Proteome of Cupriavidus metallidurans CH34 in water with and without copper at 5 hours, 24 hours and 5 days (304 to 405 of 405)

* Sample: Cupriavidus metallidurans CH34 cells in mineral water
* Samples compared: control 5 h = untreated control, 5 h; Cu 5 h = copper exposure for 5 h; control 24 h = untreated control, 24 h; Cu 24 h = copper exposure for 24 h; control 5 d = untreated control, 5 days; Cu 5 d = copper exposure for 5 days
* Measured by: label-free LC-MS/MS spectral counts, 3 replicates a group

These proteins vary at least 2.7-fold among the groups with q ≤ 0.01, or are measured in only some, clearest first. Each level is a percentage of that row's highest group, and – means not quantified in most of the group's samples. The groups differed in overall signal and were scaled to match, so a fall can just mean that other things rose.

* Uncharacterized enzyme of heme biosynthesis (hemY): control 5 h = 38, Cu 5 h = 48, control 24 h = 44, Cu 24 h = 20, control 5 d = 100, Cu 5 d = 60
* Cbb3-type cytochrome oxidase, monoheme subunit II (ccoO): control 5 h = 27, Cu 5 h = 73, control 24 h = 55, Cu 24 h = 100, control 5 d = 68, Cu 5 d = 64
* Metallophosphoesterase (Rmet_0638): control 5 h = 65, Cu 5 h = 100, control 24 h = 66, Cu 24 h = 93, control 5 d = 27, Cu 5 d = 22
* Glucans biosynthesis protein G (mdoG): control 5 h = 26, Cu 5 h = 64, control 24 h = 100, Cu 24 h = 73, control 5 d = 60, Cu 5 d = 32
* 2OG-FeII_Oxy_3 domain-containing protein (Rmet_2547): control 5 h = 81, Cu 5 h = 73, control 24 h = 40, Cu 24 h = 100, control 5 d = 29, Cu 5 d = 77
* Putative diguanylate cyclase/phosphodiesterase (Rmet_3974): control 5 h = 76, Cu 5 h = 58, control 24 h = 100, Cu 24 h = 29, control 5 d = 79, Cu 5 d = 72
* DUF2059 domain-containing protein (Rmet_0714): control 5 h = 30, Cu 5 h = 35, control 24 h = 40, Cu 24 h = 61, control 5 d = 79, Cu 5 d = 100
* Small ribosomal subunit protein uS17 (rpsQ): control 5 h = 78, Cu 5 h = 100, control 24 h = 56, Cu 24 h = 82, control 5 d = 31, Cu 5 d = 67
* Diaminopimelate decarboxylase (lysA2): control 5 h = 88, Cu 5 h = 60, control 24 h = 100, Cu 24 h = 23, control 5 d = 84, Cu 5 d = 73
* Glycolate oxidase subunit, FAD-linked (glcD): control 5 h = 100, Cu 5 h = 67, control 24 h = 87, Cu 24 h = 23, control 5 d = 78, Cu 5 d = 41
* UDP-3-O-acylglucosamine N-acyltransferase (lpxD): control 5 h = 97, Cu 5 h = 100, control 24 h = 50, Cu 24 h = 34, control 5 d = 73, Cu 5 d = 69
* Thiazole synthase (thiG): control 5 h = 19, Cu 5 h = 35, control 24 h = –, Cu 24 h = –, control 5 d = –, Cu 5 d = 100
* Transcriptional regulator, TetR/AcrR-family (Rmet_1016): control 5 h = –, Cu 5 h = 35, control 24 h = 26, Cu 24 h = 21, control 5 d = 100, Cu 5 d = 50
* NADH-quinone oxidoreductase subunit J (nuoJ): control 5 h = 31, Cu 5 h = 50, control 24 h = 58, Cu 24 h = 100, control 5 d = 49, Cu 5 d = 55
* Lipoprotein (Rmet_5655): control 5 h = 28, Cu 5 h = 35, control 24 h = 71, Cu 24 h = 19, control 5 d = 100, Cu 5 d = 25
* Phosphoglycolate phosphatase (PGP) (cbbZ1): control 5 h = 20, Cu 5 h = 31, control 24 h = –, Cu 24 h = –, control 5 d = 66, Cu 5 d = 100
* Diadenosine tetraphosphate (Ap4A) hydrolase or other HIT (Histidine triad) family hydrolase (Rmet_3238): control 5 h = 100, Cu 5 h = 68, control 24 h = 64, Cu 24 h = 22, control 5 d = 94, Cu 5 d = 73
* Transcriptional regulator, LysR-family (phcA): control 5 h = 69, Cu 5 h = 60, control 24 h = 87, Cu 24 h = 33, control 5 d = 82, Cu 5 d = 100
* Acyl-CoA-binding protein (Rmet_1394): control 5 h = 22, Cu 5 h = 29, control 24 h = –, Cu 24 h = –, control 5 d = 22, Cu 5 d = 100
* DUF883 domain-containing protein (Rmet_0094): control 5 h = 28, Cu 5 h = 52, control 24 h = 21, Cu 24 h = 36, control 5 d = 46, Cu 5 d = 100
* UDP-N-acetylglucosamine--N-acetylmuramyl-(pentapeptide) pyrophosphoryl-undecaprenol N-acetylglucosamine transferase (murG): control 5 h = 58, Cu 5 h = 23, control 24 h = 79, Cu 24 h = 56, control 5 d = 100, Cu 5 d = 34
* Predicted hydrolase or acyltransferase (Alpha/beta hydrolase superfamily) (Rmet_0084): control 5 h = 80, Cu 5 h = 58, control 24 h = 87, Cu 24 h = 34, control 5 d = 100, Cu 5 d = 60
* Transcription-repair-coupling factor (mfd): control 5 h = 56, Cu 5 h = 34, control 24 h = 71, Cu 24 h = 28, control 5 d = 100, Cu 5 d = 68
* Murein hydrolase A (mltA): control 5 h = 29, Cu 5 h = 44, control 24 h = 49, Cu 24 h = 100, control 5 d = 35, Cu 5 d = 28
* Anion transporter (yflS): control 5 h = 100, Cu 5 h = 65, control 24 h = 94, Cu 24 h = 58, control 5 d = 97, Cu 5 d = 33
* SpoVR family protein (Rmet_3906): control 5 h = 100, Cu 5 h = 80, control 24 h = 54, Cu 24 h = 40, control 5 d = 21, Cu 5 d = 24
* Large ribosomal subunit protein bL36 (rpmJ): control 5 h = 47, Cu 5 h = 100, control 24 h = –, Cu 24 h = –, control 5 d = 24, Cu 5 d = 35
* Isovaleryl-CoA dehydrogenase (ivd1): control 5 h = 54, Cu 5 h = 57, control 24 h = 100, Cu 24 h = 37, control 5 d = 87, Cu 5 d = 63
* PilY1, Type IV fimbrial biogenesis protein (Signal peptide) (pilY1): control 5 h = 46, Cu 5 h = 45, control 24 h = 60, Cu 24 h = 100, control 5 d = 33, Cu 5 d = 34
* Short-chain dehydrogenase/reductase SDR (Rmet_4745): control 5 h = 98, Cu 5 h = 100, control 24 h = 60, Cu 24 h = 33, control 5 d = 71, Cu 5 d = 57
* Histone-like DNA-binding protein (bph2): control 5 h = 46, Cu 5 h = 55, control 24 h = 47, Cu 24 h = 35, control 5 d = 100, Cu 5 d = 97
* Glutamate--tRNA ligase (gltX): control 5 h = 80, Cu 5 h = 80, control 24 h = 57, Cu 24 h = 32, control 5 d = 100, Cu 5 d = 92
* DUF3300 domain-containing protein (Rmet_5354): control 5 h = 88, Cu 5 h = 52, control 24 h = 77, Cu 24 h = 49, control 5 d = 100, Cu 5 d = 28
* 5'-nucleotidase SurE (surE): control 5 h = 35, Cu 5 h = 43, control 24 h = 61, Cu 24 h = 100, control 5 d = 57, Cu 5 d = 66
* M20_dimer domain-containing protein (Rmet_4890): control 5 h = 61, Cu 5 h = 59, control 24 h = 61, Cu 24 h = 43, control 5 d = 100, Cu 5 d = 35
* Cupin 2 conserved barrel domain protein (0rf25) (Rmet_6339): control 5 h = 46, Cu 5 h = 56, control 24 h = 28, Cu 24 h = 100, control 5 d = 23, Cu 5 d = 33
* 2,3-bisphosphoglycerate-dependent phosphoglycerate mutase (gpmA): control 5 h = 60, Cu 5 h = 59, control 24 h = 33, Cu 24 h = 100, control 5 d = 44, Cu 5 d = 63
* Acyl-CoA synthetase (AMP-forming)/AMP-acid ligase II (matB): control 5 h = 40, Cu 5 h = 47, control 24 h = 71, Cu 24 h = 29, control 5 d = 56, Cu 5 d = 100
* Putative barstar (Ribonuclease inhibitor) (Rmet_2985): control 5 h = 31, Cu 5 h = 31, control 24 h = 40, Cu 24 h = 31, control 5 d = 100, Cu 5 d = 91
* Tfp pilus assembly protein PilN (pilN): control 5 h = 28, Cu 5 h = 29, control 24 h = 43, Cu 24 h = 100, control 5 d = 23, Cu 5 d = 42
* Large ribosomal subunit protein bL20 (rplT): control 5 h = 47, Cu 5 h = 100, control 24 h = 59, Cu 24 h = 81, control 5 d = 35, Cu 5 d = 89
* Hydroxyacylglutathione hydrolase (gloB): control 5 h = 87, Cu 5 h = 100, control 24 h = 88, Cu 24 h = 82, control 5 d = 26, Cu 5 d = 59
* Glycine--tRNA ligase alpha subunit (glyQ): control 5 h = 100, Cu 5 h = 74, control 24 h = 60, Cu 24 h = 32, control 5 d = 65, Cu 5 d = 41
* 2-octaprenyl-6-methoxyphenol hydroxylase, FAD/NAD(P)-binding protein (ubiH): control 5 h = 73, Cu 5 h = 63, control 24 h = 89, Cu 24 h = 36, control 5 d = 100, Cu 5 d = 65
* Homoserine kinase (thrB): control 5 h = 22, Cu 5 h = 34, control 24 h = 77, Cu 24 h = 42, control 5 d = 100, Cu 5 d = 80
* Large ribosomal subunit protein uL11 (rplK): control 5 h = 84, Cu 5 h = 100, control 24 h = 54, Cu 24 h = 42, control 5 d = 28, Cu 5 d = 51
* Short-chain alcohol dehydrogenase/3-hydroxy-2-methylbutyryl-CoA dehydrogenase (Rmet_5433): control 5 h = 30, Cu 5 h = 72, control 24 h = 46, Cu 24 h = 100, control 5 d = 44, Cu 5 d = 58
* Putative DNA-binding transcriptional regulator of phosphonate uptake and biodegradation (phnF): control 5 h = 46, Cu 5 h = 67, control 24 h = 47, Cu 24 h = 100, control 5 d = 27, Cu 5 d = 77
* DUF1844 domain-containing protein (Rmet_4833): control 5 h = 28, Cu 5 h = 76, control 24 h = 39, Cu 24 h = 48, control 5 d = 100, Cu 5 d = 51
* Single-stranded DNA-binding protein (ssb1): control 5 h = 91, Cu 5 h = 100, control 24 h = 31, Cu 24 h = 66, control 5 d = 39, Cu 5 d = 47
* HoxK membrane-bound (NiFe) hydrogenase small subunit (Belongs to CMGI-2) (hoxK): control 5 h = 100, Cu 5 h = 76, control 24 h = 85, Cu 24 h = 73, control 5 d = 66, Cu 5 d = 32
* CREA signal peptide protein (Rmet_4747): control 5 h = 89, Cu 5 h = 81, control 24 h = 100, Cu 24 h = 76, control 5 d = 85, Cu 5 d = 28
* Universal stress protein (uspA7): control 5 h = 40, Cu 5 h = 32, control 24 h = 77, Cu 24 h = 97, control 5 d = 100, Cu 5 d = 85
* DUF2147 domain-containing protein (Rmet_3075): control 5 h = 84, Cu 5 h = 41, control 24 h = 100, Cu 24 h = 28, control 5 d = 50, Cu 5 d = 24
* Succinate dehydrogenase cytochrome b556 subunit (sdhC): control 5 h = 58, Cu 5 h = 53, control 24 h = 45, Cu 24 h = 28, control 5 d = 100, Cu 5 d = 75
* Toluene transporter subunit: ATP-binding component of ABC superfamily (yrbF): control 5 h = 27, Cu 5 h = 39, control 24 h = 39, Cu 24 h = 25, control 5 d = 100, Cu 5 d = 76
* Chaperone protein HscA homolog (hscA): control 5 h = 70, Cu 5 h = 100, control 24 h = 50, Cu 24 h = 30, control 5 d = 63, Cu 5 d = 69
* Large ribosomal subunit protein uL16 (rplP): control 5 h = 70, Cu 5 h = 64, control 24 h = 59, Cu 24 h = 100, control 5 d = 37, Cu 5 d = 45
* Oxidative stress-inducible genes activator (oxyR): control 5 h = 56, Cu 5 h = 50, control 24 h = 49, Cu 24 h = 37, control 5 d = 100, Cu 5 d = 77
* Putative transporter, YidE/YbjL duplication (Rmet_4847): control 5 h = 73, Cu 5 h = 50, control 24 h = 100, Cu 24 h = 88, control 5 d = 84, Cu 5 d = 29
* NTP-binding protein TniB (Tn6048) (tniB): control 5 h = 41, Cu 5 h = 36, control 24 h = 47, Cu 24 h = 25, control 5 d = 70, Cu 5 d = 100
* Cell division protein FtsZ (ftsZ): control 5 h = 74, Cu 5 h = 72, control 24 h = 42, Cu 24 h = 73, control 5 d = 36, Cu 5 d = 100
* NADH dehydrogenase chain E (nuoE): control 5 h = 68, Cu 5 h = 100, control 24 h = 59, Cu 24 h = 29, control 5 d = 93, Cu 5 d = 76
* Pyrimidine/purine nucleoside phosphorylase (ppnP): control 5 h = 70, Cu 5 h = 100, control 24 h = 52, Cu 24 h = 28, control 5 d = 50, Cu 5 d = 58
* Uncharacterized protein (Rmet_5406): control 5 h = 82, Cu 5 h = 50, control 24 h = 100, Cu 24 h = 68, control 5 d = 40, Cu 5 d = 34
* Sigma 54 modulation protein, ribosome-associated (rpoX): control 5 h = 46, Cu 5 h = 68, control 24 h = 26, Cu 24 h = 86, control 5 d = 33, Cu 5 d = 100
* Transcriptional regulator, TetR family (ttk): control 5 h = 47, Cu 5 h = 39, control 24 h = 50, Cu 24 h = 31, control 5 d = 100, Cu 5 d = 98
* EF-hand domain-containing protein (Rmet_3579): control 5 h = 88, Cu 5 h = 99, control 24 h = 89, Cu 24 h = 35, control 5 d = 100, Cu 5 d = 74
* PRC domain-containing protein (Rmet_4945): control 5 h = 89, Cu 5 h = 46, control 24 h = 69, Cu 24 h = 26, control 5 d = 100, Cu 5 d = 50
* Heat shock protein (Hsp33-like) (hslO): control 5 h = 53, Cu 5 h = 40, control 24 h = 77, Cu 24 h = 35, control 5 d = 100, Cu 5 d = 75
* Putative transcriptional regulator, GntR-family (HTH) (Rmet_5532): control 5 h = 52, Cu 5 h = 53, control 24 h = 30, Cu 24 h = 67, control 5 d = 77, Cu 5 d = 100
* Enoyl-CoA hydratase/isomerase (Rmet_3470): control 5 h = 59, Cu 5 h = 55, control 24 h = 50, Cu 24 h = 100, control 5 d = 34, Cu 5 d = 65
* Taurine ABC-type transporter, periplasmic component (tauA): control 5 h = 100, Cu 5 h = 51, control 24 h = 96, Cu 24 h = 31, control 5 d = –, Cu 5 d = –
* dTTP/UTP pyrophosphatase (Rmet_0779): control 5 h = 40, Cu 5 h = 31, control 24 h = 41, Cu 24 h = 31, control 5 d = 73, Cu 5 d = 100
* DNA polymerase III subunit gamma/tau (dnaX): control 5 h = 57, Cu 5 h = 63, control 24 h = 56, Cu 24 h = 29, control 5 d = 100, Cu 5 d = 85
* Putative oxidoreductase (Rmet_5883): control 5 h = 75, Cu 5 h = 56, control 24 h = 100, Cu 24 h = 30, control 5 d = 44, Cu 5 d = –
* Glutamine-dependent NAD(+) synthetase (nadE): control 5 h = 50, Cu 5 h = 43, control 24 h = 82, Cu 24 h = 32, control 5 d = 100, Cu 5 d = 64
* Cysteine desulfurase IscS (iscS): control 5 h = 65, Cu 5 h = 68, control 24 h = 62, Cu 24 h = 35, control 5 d = 61, Cu 5 d = 100
* Diaminopimelate epimerase (dapF): control 5 h = 31, Cu 5 h = 55, control 24 h = 71, Cu 24 h = 44, control 5 d = 100, Cu 5 d = 62
* Indole-3-glycerol phosphate synthase (trpC): control 5 h = 54, Cu 5 h = 30, control 24 h = 30, Cu 24 h = 45, control 5 d = 58, Cu 5 d = 100
* GTP cyclohydrolase I (folE): control 5 h = 40, Cu 5 h = 33, control 24 h = 59, Cu 24 h = 66, control 5 d = 100, Cu 5 d = 37
* DNA-binding transcriptional dual regulator (modE): control 5 h = 32, Cu 5 h = 47, control 24 h = 43, Cu 24 h = 100, control 5 d = 53, Cu 5 d = 63
* Putative sulfurtransferase (Rhodanese-like protein) (Rmet_0086): control 5 h = 23, Cu 5 h = 57, control 24 h = 32, Cu 24 h = –, control 5 d = 100, Cu 5 d = 28
* DUF6630 domain-containing protein (Rmet_5570): control 5 h = 37, Cu 5 h = 40, control 24 h = 60, Cu 24 h = 65, control 5 d = 86, Cu 5 d = 100
* Cobalt-zinc-cadmium resistance protein CzcA (czcA): control 5 h = 50, Cu 5 h = 34, control 24 h = 74, Cu 24 h = 77, control 5 d = 100, Cu 5 d = 65
* Putative RNA-binding transcription accessory protein (yhgF): control 5 h = 30, Cu 5 h = 69, control 24 h = –, Cu 24 h = 43, control 5 d = 30, Cu 5 d = 100
* Histidine kinase (Rmet_1195): control 5 h = 79, Cu 5 h = 65, control 24 h = 71, Cu 24 h = 32, control 5 d = 100, Cu 5 d = 81
* AB hydrolase-1 domain-containing protein (Rmet_4957): control 5 h = 92, Cu 5 h = 88, control 24 h = 100, Cu 24 h = 36, control 5 d = 79, Cu 5 d = 43
* Heavy metal cation tricomponent efflux outer membrane porin HmyC (CzcC-like) (hmyC): control 5 h = –, Cu 5 h = –, control 24 h = –, Cu 24 h = –, control 5 d = 30, Cu 5 d = 100
* S-adenosylmethionine:tRNA ribosyltransferase-isomerase (queA): control 5 h = 37, Cu 5 h = 57, control 24 h = 57, Cu 24 h = 58, control 5 d = 71, Cu 5 d = 100
* ATP-dependent protease subunit HslV (hslV): control 5 h = 35, Cu 5 h = 100, control 24 h = –, Cu 24 h = 34, control 5 d = 36, Cu 5 d = 72
* DUF748 domain-containing protein (Rmet_3951): control 5 h = 37, Cu 5 h = 92, control 24 h = 100, Cu 24 h = 96, control 5 d = 81, Cu 5 d = 51
* Porin, OmpW family (ompW1): control 5 h = 76, Cu 5 h = 100, control 24 h = 51, Cu 24 h = 34, control 5 d = 71, Cu 5 d = 64
* AMP nucleosidase (amn): control 5 h = 65, Cu 5 h = 36, control 24 h = 92, Cu 24 h = 100, control 5 d = 90, Cu 5 d = 68
* DNA segregation ATPase ftsk/spoIIIE protein (ftsK): control 5 h = 54, Cu 5 h = 100, control 24 h = 43, Cu 24 h = 44, control 5 d = –, Cu 5 d = 88
* DUF1852 domain-containing protein (Rmet_5074): control 5 h = –, Cu 5 h = –, control 24 h = –, Cu 24 h = –, control 5 d = 43, Cu 5 d = 100
* ABC transporter, ATP-binding subunit (livF9): control 5 h = –, Cu 5 h = –, control 24 h = 75, Cu 24 h = –, control 5 d = 100, Cu 5 d = –
* Thiamine pyrophosphate enzyme-like TPP binding region (oxc): control 5 h = 93, Cu 5 h = 100, control 24 h = –, Cu 24 h = 96, control 5 d = –, Cu 5 d = –
* ABC-type nitrate/sulfonate/bicarbonate transport system, periplasmic component: TauT family (Rmet_0392): control 5 h = –, Cu 5 h = –, control 24 h = 95, Cu 24 h = –, control 5 d = 100, Cu 5 d = –
* Copper resistance protein K (copK): control 5 h = –, Cu 5 h = –, control 24 h = –, Cu 24 h = –, control 5 d = –, Cu 5 d = 100
* CopH involved in Cu(II)/Cu(I) resistance (CzcE-like protein) up with Mn (copH): control 5 h = –, Cu 5 h = –, control 24 h = –, Cu 24 h = –, control 5 d = –, Cu 5 d = 100
* CzcE, involved in Cd(II), Zn(II), Co(II) resistance (czcE): control 5 h = –, Cu 5 h = –, control 24 h = –, Cu 24 h = –, control 5 d = –, Cu 5 d = 100